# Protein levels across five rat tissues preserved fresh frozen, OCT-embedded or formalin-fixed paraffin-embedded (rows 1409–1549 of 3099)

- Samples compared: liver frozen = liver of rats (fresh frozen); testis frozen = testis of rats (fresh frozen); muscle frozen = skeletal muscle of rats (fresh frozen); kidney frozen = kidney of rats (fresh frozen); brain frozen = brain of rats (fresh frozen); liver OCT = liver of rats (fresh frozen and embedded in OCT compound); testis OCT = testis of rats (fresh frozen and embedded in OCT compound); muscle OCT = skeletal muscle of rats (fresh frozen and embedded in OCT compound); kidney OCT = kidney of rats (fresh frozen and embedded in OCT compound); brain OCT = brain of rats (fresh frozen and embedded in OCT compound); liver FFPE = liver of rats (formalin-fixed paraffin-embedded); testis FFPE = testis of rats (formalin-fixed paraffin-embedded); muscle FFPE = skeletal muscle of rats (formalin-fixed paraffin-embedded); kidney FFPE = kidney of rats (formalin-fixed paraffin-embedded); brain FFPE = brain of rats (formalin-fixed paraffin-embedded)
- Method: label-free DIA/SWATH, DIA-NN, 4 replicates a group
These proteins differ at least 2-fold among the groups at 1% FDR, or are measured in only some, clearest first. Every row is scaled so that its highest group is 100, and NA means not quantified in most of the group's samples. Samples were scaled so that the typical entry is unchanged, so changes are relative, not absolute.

gene_name	accession	protein_name	liver frozen	testis frozen	muscle frozen	kidney frozen	brain frozen	liver OCT	testis OCT	muscle OCT	kidney OCT	brain OCT	liver FFPE	testis FFPE	muscle FFPE	kidney FFPE	brain FFPE
Tmed10	Q63584	Transmembrane emp24 domain-containing protein 10	100	63	32	49	28	82	57	55	45	26	56	45	51	34	20
Lgals3	P08699	Galectin-3	14	75	46	22	NA	14	100	29	21	NA	8	67	16	19	NA
Srd5a1	P24008	3-oxo-5-alpha-steroid 4-dehydrogenase 1	100	NA	NA	NA	NA	14	NA	NA	NA	NA	8	NA	NA	NA	NA
Mogs	O88941	Mannosyl-oligosaccharide glucosidase	87	32	NA	33	21	82	28	NA	37	22	100	55	NA	54	37
Lamp1	P14562	Lysosome-associated membrane glycoprotein 1	30	65	33	100	29	31	54	33	82	28	28	46	NA	55	23
Cyp3a9	P51538	Cytochrome P450 3A9	100	NA	NA	4	5	16	NA	NA	14	NA	15	9	NA	9	NA
Rplp0	P19945	Large ribosomal subunit protein uL10	95	54	33	39	23	72	45	28	33	24	100	64	46	41	32
Celf2	Q792H5	CUGBP Elav-like family member 2	18	29	NA	11	46	8	26	NA	NA	100	21	36	NA	NA	96
Nme2/Nme1	P19804	Nucleoside diphosphate kinase B	45	37	72	85	75	59	44	100	74	86	32	30	63	46	46
Rogdi	Q4V7D2	Protein rogdi homolog	NA	5	NA	11	76	NA	9	NA	11	87	NA	11	NA	9	100
Aldh3b1	Q5XI42	Aldehyde dehydrogenase family 3 member B1	NA	NA	NA	NA	NA	100	25	NA	51	NA	NA	10	NA	NA	NA
Q00715	Q00715	Histone H2B type 1	46	41	53	100	43	37	31	28	65	39	38	17	34	38	39
Jam3	Q68FQ2	Junctional adhesion molecule C	NA	24	NA	8	100	NA	20	NA	7	75	8	47	NA	13	92
Snx3	Q5U211	Sorting nexin-3	40	39	21	100	48	46	54	25	81	51	32	36	NA	35	27
Hmgb1	P63159	High mobility group protein B1	49	60	55	92	40	59	56	27	100	36	23	19	17	41	24
Cd2ap	F1LRS8	CD2-associated protein	50	65	NA	99	19	49	65	NA	100	NA	42	32	NA	40	43
Prpf38b	Q6AXY7	Pre-mRNA-splicing factor 38B	NA	21	NA	34	100	11	16	NA	NA	94	NA	67	NA	36	37
Atp5if1	Q03344	ATPase inhibitor, mitochondrial	NA	24	NA	61	80	14	78	NA	75	100	NA	30	NA	55	40
Rps13	P62278	Small ribosomal subunit protein uS15	72	40	19	42	26	72	43	24	37	24	100	50	42	38	27
Rps3a	P49242	Small ribosomal subunit protein eS1	82	41	28	38	21	76	48	27	36	24	100	47	37	36	23
Lonp2	Q3MIB4	Lon protease homolog 2, peroxisomal	64	16	NA	39	NA	100	18	NA	32	NA	81	31	NA	30	NA
Lyrm7	B4F7A1	Complex III assembly factor LYRM7	NA	59	NA	77	44	26	100	NA	71	47	27	76	NA	51	33
Sh3kbp1	Q925Q9	SH3 domain-containing kinase-binding protein 1	NA	68	100	15	33	NA	60	NA	NA	42	NA	44	NA	NA	14
Enpp5	P84039	Ectonucleotide pyrophosphatase/phosphodiesterase family member 5	28	24	NA	61	85	NA	16	NA	53	100	NA	23	NA	30	56
Spata21	Q68A65	Spermatogenesis-associated protein 21	NA	9	NA	NA	NA	NA	NA	100	NA	NA	NA	5	NA	NA	NA
Hspa1a/Hspa1b	P0DMW0	Heat shock 70 kDa protein 1A	8	11	100	13	6	5	12	32	17	7	6	11	61	19	7
Atl3	Q0ZHH6	Atlastin-3	58	28	NA	15	24	100	30	NA	21	18	85	40	NA	30	47
Gapdhs	Q9ESV6	Glyceraldehyde-3-phosphate dehydrogenase, testis-specific	NA	90	NA	NA	NA	NA	71	NA	NA	NA	NA	100	15	NA	NA
Slc38a7	Q6JWR2	Sodium-coupled neutral amino acid transporter 7	NA	NA	NA	NA	44	NA	NA	NA	NA	100	7	NA	NA	NA	49
Mobp	Q63327	Myelin-associated oligodendrocyte basic protein	NA	NA	13	NA	100	NA	NA	11	NA	50	NA	NA	NA	NA	NA
Ppp3cb	P20651	Serine/threonine-protein phosphatase 2B catalytic subunit beta isoform	NA	NA	13	NA	49	NA	2	18	NA	100	NA	4	26	NA	89
Rab13	P35286	Ras-related protein Rab-13	17	100	NA	36	32	9	85	NA	40	43	NA	69	NA	NA	76
Fkbp8	Q3B7U9	Peptidyl-prolyl cis-trans isomerase FKBP8	100	38	NA	34	57	75	35	NA	37	58	53	17	NA	26	44
Retreg2	Q3MHU5	Reticulophagy regulator 2	NA	71	NA	NA	20	NA	50	NA	NA	20	NA	100	NA	NA	36
Tpd52l2	Q6PCT3	Tumor protein D54	36	43	31	81	100	39	47	50	75	84	25	31	NA	27	52
Rpl19	P84100	Large ribosomal subunit protein eL19	100	45	36	38	22	69	43	25	36	21	93	60	31	39	28
Ugt1a6	P08430	UDP-glucuronosyltransferase 1A6	28	51	NA	74	NA	100	58	NA	55	NA	43	25	NA	33	NA
Pelo	Q5XIP1	Protein pelota homolog	21	81	34	21	42	21	82	NA	28	31	36	100	NA	51	42
Gnl1	Q6MG06	Guanine nucleotide-binding protein-like 1	34	87	NA	49	100	36	89	NA	50	99	43	89	NA	29	89
Spryd7	Q5M7T2	SPRY domain-containing protein 7	16	15	32	9	19	17	19	100	13	25	17	18	NA	22	15
Atg7	Q641Y5	Ubiquitin-like modifier-activating enzyme ATG7	NA	45	19	17	30	18	39	100	19	48	33	51	50	28	44
Suclg1	P13086	Succinate--CoA ligase [ADP/GDP-forming] subunit alpha, mitochondrial	48	33	100	82	47	53	32	61	58	38	34	22	24	34	25
Stk39	O88506	STE20/SPS1-related proline-alanine-rich protein kinase	NA	96	NA	29	88	NA	100	NA	29	67	NA	95	NA	21	64
Fmo4	Q8K4B7	Dimethylaniline monooxygenase [N-oxide-forming] 4	NA	NA	NA	73	NA	11	NA	NA	100	NA	NA	NA	NA	94	NA
Ces1f	Q64573	Liver carboxylesterase 1F	23	NA	NA	97	NA	100	NA	NA	67	NA	55	NA	NA	30	NA
Mri1	Q5HZE4	Methylthioribose-1-phosphate isomerase	55	28	NA	62	59	60	27	NA	44	63	64	37	NA	71	100
Bpnt1	Q9Z1N4	3'(2'),5'-bisphosphate nucleotidase 1	24	85	35	59	90	29	100	27	50	82	27	50	41	33	49
Gnai3	P08753	Guanine nucleotide-binding protein G(i) subunit alpha-3	36	36	NA	90	47	42	28	NA	83	43	46	33	NA	100	47
Ptp4a2/Ptp4a1	Q6P9X4	Protein tyrosine phosphatase type IVA 2	14	24	NA	34	72	18	31	NA	30	100	23	25	NA	NA	43
Cnn3	P37397	Calponin-3	54	20	70	74	43	41	17	NA	100	48	22	NA	NA	37	27
Arf6	P62332	ADP-ribosylation factor 6	84	30	NA	70	82	87	27	NA	65	100	30	NA	NA	16	25
Sarnp	Q498U4	SAP domain-containing ribonucleoprotein	27	100	19	28	20	27	90	NA	32	20	22	55	NA	16	15
Klc1	P37285	Kinesin light chain 1	NA	37	12	23	99	NA	44	74	13	100	NA	22	NA	NA	55
Siae	P82450	Sialate O-acetylesterase	32	44	NA	32	13	18	54	NA	20	NA	42	100	NA	24	19
Nudt9	Q5XIG0	ADP-ribose pyrophosphatase, mitochondrial	20	100	NA	19	37	25	98	NA	17	38	38	57	NA	NA	28
Rpl36	P39032	Large ribosomal subunit protein eL36	78	33	26	48	27	100	54	29	46	25	82	34	30	19	15
Gdi2	P50399	Rab GDP dissociation inhibitor beta	83	67	58	100	91	57	55	48	84	79	47	44	37	61	59
Akap7	Q6JP77	A-kinase anchor protein 7 isoforms delta and gamma	NA	35	NA	NA	68	NA	NA	NA	8	84	NA	61	NA	12	100
Folh1	P70627	Glutamate carboxypeptidase 2	NA	16	NA	76	78	NA	18	NA	48	43	NA	26	NA	61	100
Dnm1	P21575	Dynamin-1	NA	2	NA	3	65	NA	NA	NA	NA	100	NA	NA	NA	NA	43
Pdk1	Q63065	[Pyruvate dehydrogenase (acetyl-transferring)] kinase isozyme 1, mitochondrial	20	10	NA	12	35	24	11	100	11	47	32	13	NA	22	32
Cops3	Q68FW9	COP9 signalosome complex subunit 3	37	100	72	38	66	29	80	86	37	64	46	86	53	51	78
Isoc1	Q6I7R3	Isochorismatase domain-containing protein 1	91	28	35	76	62	100	26	32	76	45	78	24	35	54	47
Cep55	Q4V7C8	Centrosomal protein of 55 kDa	NA	31	NA	NA	NA	NA	37	NA	100	NA	NA	5	NA	NA	NA
Ralb	P36860	Ras-related protein Ral-B	29	98	NA	70	45	16	73	NA	56	47	31	100	NA	93	83
Spr	P18297	Sepiapterin reductase	46	34	14	42	18	63	32	19	46	20	100	42	13	52	30
Gnai2	P04897	Guanine nucleotide-binding protein G(i) subunit alpha-2	18	38	16	28	73	12	30	NA	33	76	19	37	21	47	100
Kif5a	Q6QLM7	Kinesin heavy chain isoform 5A	NA	8	NA	42	100	NA	14	NA	35	69	9	18	NA	37	74
Pfn3	M0RCP6	Profilin-3	34	63	NA	NA	NA	NA	87	NA	6	NA	NA	100	NA	NA	NA
Dlg1	Q62696	Disks large homolog 1	19	NA	22	43	70	24	8	NA	35	98	39	NA	NA	44	100
Psmb3	P40112	Proteasome subunit beta type-3	60	82	23	35	46	55	72	43	37	48	81	100	62	50	54
Urod	P32362	Uroporphyrinogen decarboxylase	70	54	NA	61	35	74	47	NA	55	23	100	74	NA	73	56
Nfasc	P97685	Neurofascin	NA	22	NA	NA	90	NA	19	NA	NA	74	NA	NA	NA	NA	100
Cog6	Q68FP9	Conserved oligomeric Golgi complex subunit 6	38	35	42	26	21	67	54	27	32	26	100	63	NA	36	28
Hspbp1	Q6IMX7	Hsp70-binding protein 1	NA	54	NA	23	24	19	60	NA	19	27	28	100	NA	28	36
Maea	Q5RKJ1	E3 ubiquitin-protein transferase MAEA	NA	18	NA	NA	NA	2	24	NA	NA	NA	NA	100	NA	NA	NA
Ncdn	O35095	Neurochondrin	NA	2	NA	NA	85	NA	2	NA	NA	100	NA	7	NA	NA	78
Nadsyn1	Q812E8	Glutamine-dependent NAD(+) synthetase	16	NA	NA	33	14	47	NA	NA	44	NA	100	NA	NA	66	NA
Metap2	P38062	Methionine aminopeptidase 2	25	66	32	26	31	16	57	100	23	30	23	63	49	17	21
Erc1/Erc2	Q811U3	ELKS/Rab6-interacting/CAST family member 1	15	12	NA	14	61	22	14	13	17	100	NA	30	NA	NA	10
Ghitm	Q5XIA8	Growth hormone-inducible transmembrane protein	33	100	40	43	22	30	82	56	39	29	18	32	NA	21	26
Nat1	P50297	Arylamine N-acetyltransferase 1	48	17	NA	37	NA	100	23	NA	34	NA	78	NA	NA	22	NA
Ncl	P13383	Nucleolin	50	85	22	48	34	46	87	17	44	35	44	100	18	41	50
Serpinb1a	Q4G075	Leukocyte elastase inhibitor A	15	NA	43	100	14	NA	4	NA	91	NA	10	NA	29	86	24
Lamtor3	Q5U204	Ragulator complex protein LAMTOR3	25	60	NA	56	52	31	60	NA	52	57	37	100	NA	27	47
Fam136a	B0BN94	Protein FAM136A	51	99	27	38	40	42	100	NA	30	36	28	72	NA	24	33
Ada	Q920P6	Adenosine deaminase	28	72	NA	95	21	37	87	NA	89	NA	52	99	NA	100	NA
Serpina6	P31211	Corticosteroid-binding globulin	100	41	63	26	32	27	56	NA	33	14	29	54	NA	41	17
Ric8a	Q80ZG1	Chaperone Ric-8A	16	NA	NA	62	66	46	NA	NA	67	75	85	28	NA	100	100
Aacs	Q9JMI1	Acetoacetyl-CoA synthetase	100	11	NA	NA	22	NA	15	NA	NA	28	NA	11	NA	NA	21
Igfals	P35859	Insulin-like growth factor-binding protein complex acid labile subunit	39	29	NA	15	NA	63	56	NA	32	NA	100	70	NA	99	NA
Tfr2	B2GUY2	Transferrin receptor protein 2	100	10	NA	NA	NA	59	NA	NA	NA	NA	90	NA	NA	NA	NA
Fmod	P50609	Fibromodulin	NA	3	100	NA	NA	NA	17	2	NA	NA	NA	15	66	NA	3
Sdf4	Q91ZS3	45 kDa calcium-binding protein	27	100	NA	12	23	27	95	NA	9	NA	NA	67	NA	NA	34
Rab2a	P05712	Ras-related protein Rab-2A	31	60	36	30	80	24	45	21	26	100	33	74	34	34	96
Dusp29	P0C595	Dual specificity phosphatase 29	NA	6	40	NA	NA	NA	NA	100	NA	NA	NA	NA	91	NA	NA
Slc4a1	P23562	Band 3 anion transport protein	56	25	13	32	42	48	17	18	48	36	44	19	NA	100	51
Ppp6c	Q64620	Serine/threonine-protein phosphatase 6 catalytic subunit	33	64	NA	22	38	46	71	NA	25	48	56	100	NA	31	52
H1-4	P15865	Histone H1.4	43	32	57	100	36	50	32	31	81	31	56	20	30	47	44
Srsf5	Q09167	Serine/arginine-rich splicing factor 5	34	93	NA	30	22	37	87	NA	33	19	33	100	NA	34	36
Grid2	Q63226	Glutamate receptor ionotropic, delta-2	NA	NA	NA	NA	5	100	25	NA	35	NA	NA	NA	NA	NA	58
Csnk2a1	P19139	Casein kinase II subunit alpha	21	31	19	33	74	28	31	37	35	100	24	33	NA	25	70
Tfrc	Q99376	Transferrin receptor protein 1	25	68	40	19	32	26	80	68	16	43	29	77	100	21	51
Crkl	Q5U2U2	Crk-like protein	33	25	68	32	52	25	26	59	35	40	30	23	100	34	68
Smc1a	Q9Z1M9	Structural maintenance of chromosomes protein 1A	34	19	100	57	26	41	17	63	51	16	33	28	NA	39	37
Pmpcb	Q03346	Mitochondrial-processing peptidase subunit beta	46	70	48	59	27	71	70	65	60	27	100	74	44	58	36
Bgn	P47853	Biglycan	17	52	99	71	NA	43	100	98	60	NA	29	48	78	46	NA
Rps19	P17074	Small ribosomal subunit protein eS19	100	45	28	46	26	90	54	30	46	25	97	48	37	39	26
Cttn	Q66HL2	Src substrate cortactin	42	55	9	50	60	37	53	NA	54	100	24	21	NA	24	34
Khdrbs3	Q9JLP1	KH domain-containing, RNA-binding, signal transduction-associated protein 3	NA	83	NA	NA	22	NA	100	NA	NA	52	NA	66	NA	NA	28
Ncstn	Q8CGU6	Nicastrin	25	34	NA	48	29	36	46	NA	48	33	52	100	NA	81	41
Clybl	Q5I0K3	Citramalyl-CoA lyase, mitochondrial	25	20	22	100	20	19	20	29	63	35	24	19	NA	84	24
Nat8	Q9QXT3	N-acetyltransferase 8	17	NA	NA	100	NA	25	NA	NA	97	NA	20	NA	NA	58	NA
Iqsec3	Q76M68	IQ motif and SEC7 domain-containing protein 3	52	15	NA	NA	54	48	16	NA	NA	62	79	30	NA	22	100
Coq6	Q68FU7	Ubiquinone biosynthesis monooxygenase COQ6, mitochondrial	39	25	89	29	28	49	28	100	38	28	43	26	70	29	25
Rps17	P04644	Small ribosomal subunit protein eS17	98	52	29	43	28	87	58	28	44	29	100	62	67	58	33
Fdft1	Q02769	Squalene synthase	100	51	NA	NA	23	84	56	NA	NA	NA	57	49	NA	NA	NA
Hspa13	O35162	Heat shock 70 kDa protein 13	18	13	61	9	19	17	12	100	10	19	24	22	NA	NA	11
Pfkfb1	P07953	6-phosphofructo-2-kinase/fructose-2,6-bisphosphatase 1	23	NA	72	NA	NA	89	NA	98	NA	NA	78	NA	100	NA	NA
Rpl35	P17078	Large ribosomal subunit protein uL29	84	45	22	46	30	100	53	32	42	31	67	25	34	16	9
Phyhipl	Q6AYN4	Phytanoyl-CoA hydroxylase-interacting protein-like	NA	43	NA	12	100	NA	41	NA	12	94	NA	38	NA	20	83
Cdkn2aip	Q5U2X0	CDKN2A-interacting protein	NA	49	NA	10	NA	12	51	NA	NA	NA	48	100	NA	26	31
Ppp2ca	P63331	Serine/threonine-protein phosphatase 2A catalytic subunit alpha isoform	31	34	95	23	75	31	29	74	28	100	NA	NA	NA	NA	48
Atp2b3	Q64568	Plasma membrane calcium-transporting ATPase 3	NA	5	32	NA	90	NA	6	NA	NA	92	NA	22	NA	NA	100
Rps18	P62271	Small ribosomal subunit protein uS13	71	38	21	37	21	63	41	21	31	23	100	40	31	31	20
Cnbp	P62634	CCHC-type zinc finger nucleic acid binding protein	52	100	86	36	25	37	91	65	33	23	52	74	44	25	30
Septin3	Q9WU34	Neuronal-specific septin-3	7	15	NA	5	76	9	19	NA	NA	100	4	NA	NA	NA	24
Aak1	P0C1X8	AP2-associated protein kinase 1	15	11	NA	11	67	NA	9	11	11	100	NA	9	NA	NA	55
Ccs	Q9JK72	Copper chaperone for superoxide dismutase	56	66	NA	32	29	56	66	NA	31	22	100	98	NA	25	32
Ugt1a7	Q64633	UDP-glucuronosyltransferase 1A7	18	54	NA	19	NA	31	100	NA	20	NA	NA	36	NA	NA	NA
Gabarapl2	P60522	Gamma-aminobutyric acid receptor-associated protein-like 2	9	19	NA	9	100	15	20	NA	NA	84	NA	NA	NA	NA	32
Ngly1	Q5XI55	Peptide-N(4)-(N-acetyl-beta-glucosaminyl)asparagine amidase	28	44	NA	24	24	29	56	100	17	21	37	51	NA	31	NA
Ppp1r12a	Q10728	Protein phosphatase 1 regulatory subunit 12A	12	21	100	12	10	23	16	NA	10	17	65	20	NA	13	8
Them4	Q566R0	Acyl-coenzyme A thioesterase THEM4	NA	36	40	6	85	NA	34	NA	8	100	NA	27	NA	NA	48
Myl6	Q64119	Myosin light polypeptide 6	61	65	36	96	28	53	48	22	83	28	46	51	48	100	40
Dnaja2	O35824	DnaJ homolog subfamily A member 2	42	100	81	32	71	39	89	44	31	68	41	66	57	48	51
Slc38a3	Q9JHZ9	Sodium-coupled neutral amino acid transporter 3	100	NA	NA	12	62	49	NA	NA	21	57	79	NA	NA	19	44
Psmb1	P18421	Proteasome subunit beta type-1	67	81	37	43	45	62	84	54	47	46	76	100	78	52	57
Crk	Q63768	Adapter molecule crk	23	29	55	50	87	25	32	51	44	91	38	41	64	56	100
Hsbp1	Q8K3X8	Heat shock factor-binding protein 1	22	98	NA	42	91	27	97	NA	45	100	23	42	NA	41	59
Atp2b2	P11506	Plasma membrane calcium-transporting ATPase 2	NA	NA	NA	6	89	NA	NA	NA	NA	100	NA	NA	NA	NA	89